## Plasma extracellular vesicle proteome of mice given Crotalus atrox venom, antivenom, or both

Mice received saline, Crotalus atrox (western diamondback rattlesnake) venom followed by saline or by antivenom, or antivenom followed by saline. Extracellular vesicles were then isolated from their blood plasma and their proteins profiled. The venom is rich in metalloproteinases, phospholipases A2 and serine proteases that cause bleeding, coagulopathy, local tissue damage and muscle necrosis. Antivenom consists of antibodies raised against the venom that are meant to neutralise it.

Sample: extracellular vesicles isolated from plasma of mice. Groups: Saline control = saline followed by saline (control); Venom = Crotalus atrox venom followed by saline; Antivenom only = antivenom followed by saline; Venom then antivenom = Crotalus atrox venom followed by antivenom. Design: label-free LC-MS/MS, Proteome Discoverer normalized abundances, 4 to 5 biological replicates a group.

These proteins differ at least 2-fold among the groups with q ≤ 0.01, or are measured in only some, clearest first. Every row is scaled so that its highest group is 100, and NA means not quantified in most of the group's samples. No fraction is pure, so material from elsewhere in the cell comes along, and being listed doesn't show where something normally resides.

Fam107b: Saline control = <1, Venom = 100, Antivenom only = 47, Venom then antivenom = <1; Rack1: Saline control = 1, Venom = 100, Antivenom only = 86, Venom then antivenom = 63; Sub1: Saline control = 100, Venom = 8, Antivenom only = 5, Venom then antivenom = 6; Pafah1b1: Saline control = 6, Venom = 89, Antivenom only = 100, Venom then antivenom = 69; Nek7: Saline control = 5, Venom = NA, Antivenom only = 2, Venom then antivenom = 100; Mybpc1: Saline control = 28, Venom = 100, Antivenom only = 4, Venom then antivenom = 24; Eef2: Saline control = 46, Venom = 100, Antivenom only = 9, Venom then antivenom = 80; Arfgap2: Saline control = 73, Venom = 3, Antivenom only = 7, Venom then antivenom = 100; Hsd17b13: Saline control = 3, Venom = NA, Antivenom only = 100, Venom then antivenom = 10; Akr1c6: Saline control = 82, Venom = 7, Antivenom only = 10, Venom then antivenom = 100; Tnnt2: Saline control = 65, Venom = 100, Antivenom only = 8, Venom then antivenom = 59; Slc25a4: Saline control = 94, Venom = 2, Antivenom only = 85, Venom then antivenom = 100; Aldh9a1: Saline control = 100, Venom = 2, Antivenom only = 6, Venom then antivenom = 3; Tgfb1: Saline control = 2, Venom = 100, Antivenom only = 6, Venom then antivenom = 2.
Srpra: Saline control = 4, Venom = 3, Antivenom only = 100, Venom then antivenom = 4; Tmt1b: Saline control = 91, Venom = 100, Antivenom only = 5, Venom then antivenom = 84; Rps8: Saline control = 72, Venom = 7, Antivenom only = 74, Venom then antivenom = 100; Gpx4: Saline control = 100, Venom = 22, Antivenom only = 20, Venom then antivenom = 18; Dip2b: Saline control = 5, Venom = 62, Antivenom only = 100, Venom then antivenom = 5; Capzb: Saline control = 9, Venom = 16, Antivenom only = 74, Venom then antivenom = 100; Wars1: Saline control = 5, Venom = 50, Antivenom only = 100, Venom then antivenom = 43; Mbtd1: Saline control = 6, Venom = 7, Antivenom only = 100, Venom then antivenom = 5; Ppp1ca: Saline control = 31, Venom = 16, Antivenom only = 100, Venom then antivenom = 11; Igfals: Saline control = 18, Venom = 31, Antivenom only = 100, Venom then antivenom = 21; Pacsin2: Saline control = 98, Venom = 16, Antivenom only = 100, Venom then antivenom = 54; Mmp3: Saline control = 11, Venom = 100, Antivenom only = 15, Venom then antivenom = 29; Sec22b: Saline control = 21, Venom = 100, Antivenom only = 9, Venom then antivenom = 67; Dld: Saline control = 11, Venom = 100, Antivenom only = 10, Venom then antivenom = 85.
Zc3hav1: Saline control = 100, Venom = 10, Antivenom only = 25, Venom then antivenom = 35; Stk24: Saline control = 24, Venom = 15, Antivenom only = 100, Venom then antivenom = 16; Coro1c: Saline control = 25, Venom = 100, Antivenom only = 27, Venom then antivenom = 20; Lmna: Saline control = 24, Venom = 100, Antivenom only = 13, Venom then antivenom = 51; Tcof1: Saline control = 100, Venom = 6, Antivenom only = 54, Venom then antivenom = 32; Trdn: Saline control = 11, Venom = 100, Antivenom only = 8, Venom then antivenom = 31; Myo18a: Saline control = 7, Venom = 100, Antivenom only = 17, Venom then antivenom = 16; Hdgfl3: Saline control = 85, Venom = 9, Antivenom only = 100, Venom then antivenom = 88; Gpx1: Saline control = 29, Venom = 14, Antivenom only = 100, Venom then antivenom = 29; Igkv12-46: Saline control = NA, Venom = 69, Antivenom only = 100, Venom then antivenom = 15; Rpl22: Saline control = 37, Venom = 100, Antivenom only = 20, Venom then antivenom = 80; Hadha: Saline control = 78, Venom = 19, Antivenom only = 97, Venom then antivenom = 100; Lbp: Saline control = 21, Venom = 100, Antivenom only = 26, Venom then antivenom = 65; Myl6: Saline control = 27, Venom = 29, Antivenom only = 100, Venom then antivenom = 22.
Sf3b6: Saline control = 19, Venom = 100, Antivenom only = 25, Venom then antivenom = 18; Cs: Saline control = 13, Venom = 100, Antivenom only = NA, Venom then antivenom = 44; Prkaa1: Saline control = 95, Venom = 18, Antivenom only = 100, Venom then antivenom = 89; Npm1: Saline control = 77, Venom = 33, Antivenom only = 16, Venom then antivenom = 100; Ahsg: Saline control = 37, Venom = 23, Antivenom only = 100, Venom then antivenom = 50; Angptl3: Saline control = 12, Venom = 100, Antivenom only = 35, Venom then antivenom = 91; Sf3a1: Saline control = 63, Venom = 17, Antivenom only = 69, Venom then antivenom = 100; Tceal5: Saline control = 86, Venom = 59, Antivenom only = 13, Venom then antivenom = 100; Iqsec1: Saline control = 77, Venom = 10, Antivenom only = 100, Venom then antivenom = 24; Aldoa: Saline control = 17, Venom = 100, Antivenom only = 14, Venom then antivenom = 54; Blmh: Saline control = 11, Venom = 100, Antivenom only = 44, Venom then antivenom = 36; Cideb: Saline control = 13, Venom = 100, Antivenom only = NA, Venom then antivenom = 28; Mbl2: Saline control = 100, Venom = 27, Antivenom only = 92, Venom then antivenom = 93; Ptprd: Saline control = 87, Venom = 100, Antivenom only = 14, Venom then antivenom = 54.
Mcts1: Saline control = 100, Venom = 24, Antivenom only = 87, Venom then antivenom = 85; Tomm34: Saline control = 79, Venom = 26, Antivenom only = 46, Venom then antivenom = 100; Tnni1: Saline control = 15, Venom = 100, Antivenom only = 33, Venom then antivenom = 21; Nup107: Saline control = 21, Venom = NA, Antivenom only = 100, Venom then antivenom = 18; Eif3d: Saline control = 100, Venom = 22, Antivenom only = 83, Venom then antivenom = 41; Tnni2: Saline control = 20, Venom = 100, Antivenom only = 22, Venom then antivenom = 41; Pygm: Saline control = 24, Venom = 100, Antivenom only = 31, Venom then antivenom = 56; Denr: Saline control = 58, Venom = 23, Antivenom only = 100, Venom then antivenom = 35; Hsp90ab1: Saline control = 31, Venom = 21, Antivenom only = 100, Venom then antivenom = 27; Retn: Saline control = 21, Venom = 100, Antivenom only = 24, Venom then antivenom = 35; AI182371: Saline control = 28, Venom = 100, Antivenom only = 30, Venom then antivenom = 30; Carhsp1: Saline control = 100, Venom = 19, Antivenom only = 79, Venom then antivenom = 99; Ryr3: Saline control = 24, Venom = 100, Antivenom only = 35, Venom then antivenom = 26; Rps15a: Saline control = 89, Venom = 100, Antivenom only = 19, Venom then antivenom = 66.
Itih1: Saline control = 33, Venom = 100, Antivenom only = 67, Venom then antivenom = 62; Kras: Saline control = 82, Venom = 33, Antivenom only = 100, Venom then antivenom = 75; Dazap1: Saline control = 47, Venom = 100, Antivenom only = 28, Venom then antivenom = 55; Apoa5: Saline control = 27, Venom = 100, Antivenom only = 34, Venom then antivenom = 44; Igfbp5: Saline control = 30, Venom = 88, Antivenom only = 100, Venom then antivenom = 46; Lyz1: Saline control = 24, Venom = 100, Antivenom only = 38, Venom then antivenom = 48; Prg4: Saline control = 30, Venom = 100, Antivenom only = 33, Venom then antivenom = 59; Xpo1: Saline control = 33, Venom = 100, Antivenom only = 30, Venom then antivenom = 54; Itih4: Saline control = 37, Venom = 100, Antivenom only = 38, Venom then antivenom = 74; C8b: Saline control = 39, Venom = 100, Antivenom only = 37, Venom then antivenom = 33; Serpina3n: Saline control = 25, Venom = 100, Antivenom only = 47, Venom then antivenom = 64; Urod: Saline control = 26, Venom = 83, Antivenom only = 56, Venom then antivenom = 100; Tkt: Saline control = 83, Venom = 28, Antivenom only = 100, Venom then antivenom = 73; Dmtn: Saline control = 40, Venom = 29, Antivenom only = 100, Venom then antivenom = 29.
Mmp19: Saline control = 30, Venom = 100, Antivenom only = 49, Venom then antivenom = 99; Arhgap6: Saline control = 33, Venom = 100, Antivenom only = 35, Venom then antivenom = 34; Ap3d1: Saline control = 37, Venom = 100, Antivenom only = 39, Venom then antivenom = 53; Etfa: Saline control = 39, Venom = 100, Antivenom only = 39, Venom then antivenom = 56; Myo9b: Saline control = 82, Venom = 100, Antivenom only = 35, Venom then antivenom = 61; Epb41: Saline control = 57, Venom = 37, Antivenom only = 100, Venom then antivenom = 41; Ate1: Saline control = 100, Venom = 38, Antivenom only = 59, Venom then antivenom = 96; Serpinc1: Saline control = 48, Venom = 100, Antivenom only = 81, Venom then antivenom = 39; Timp2: Saline control = 43, Venom = 100, Antivenom only = 76, Venom then antivenom = 99; Mpp1: Saline control = 81, Venom = 52, Antivenom only = 100, Venom then antivenom = 46; Dars1: Saline control = 93, Venom = 45, Antivenom only = 63, Venom then antivenom = 100.

The plasma and acute-phase proteins LPS-binding protein, inter-alpha-trypsin inhibitor heavy chain H1 and Serpina3n are highest after venom alone and intermediate after venom followed by antivenom. Stromelysin-1 (Mmp3) follows the same pattern more sharply and is low in the other groups. TGF-beta-1 is high after venom alone and low in all other groups, including venom followed by antivenom. Vesicle preparations from plasma also carry abundant soluble plasma proteins, and cardiac troponin T is also high in the saline control, so blood collection may contribute muscle proteins.